## Polar metabolites (negative-mode HILIC) in human left ventricle from donors and patients with ischaemic or dilated cardiomyopathy, by sex

Left ventricular myocardium came from hearts explanted at transplantation from patients with end-stage ischaemic or dilated cardiomyopathy, and from donor hearts that were procured but not transplanted; all were snap-frozen immediately. Ischaemic cardiomyopathy follows coronary artery disease, whereas dilated cardiomyopathy is an enlarged, weakly contracting ventricle without an ischaemic cause. Organic acids, sugar phosphates, nucleotides and cofactors were measured by targeted negative-mode multiple-reaction-monitoring LC-MS, and each sex is shown separately.

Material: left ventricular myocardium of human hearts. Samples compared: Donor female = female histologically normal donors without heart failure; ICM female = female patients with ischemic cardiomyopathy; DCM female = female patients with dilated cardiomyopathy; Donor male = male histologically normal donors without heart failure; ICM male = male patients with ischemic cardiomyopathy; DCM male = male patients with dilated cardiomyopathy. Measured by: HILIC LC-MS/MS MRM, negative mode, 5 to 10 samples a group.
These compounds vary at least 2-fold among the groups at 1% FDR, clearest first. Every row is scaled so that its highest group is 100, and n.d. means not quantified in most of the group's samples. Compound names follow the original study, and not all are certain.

metabolite,Donor female,ICM female,DCM female,Donor male,ICM male,DCM male
Riboflavin 5'-phosphate,100,27,24,52,17,13
Uridine,26,44,74,13,100,65
Biotin,24,46,79,14,100,68
4-Hydroxyphenylacetic acid,35,31,56,13,35,100
N-Carbamoylaspartic acid,34,71,73,28,100,74

Riboflavin 5'-phosphate (flavin mononucleotide), a redox cofactor of flavoproteins such as respiratory complex I, is highest in donor hearts and drops to about a third or less in both kinds of failing heart. Uridine, biotin and N-carbamoylaspartate, an early intermediate of pyrimidine synthesis, peak in male ischaemic hearts. Donor and failing hearts differ in circumstances beyond disease, such as brain death and pre-transplant treatment.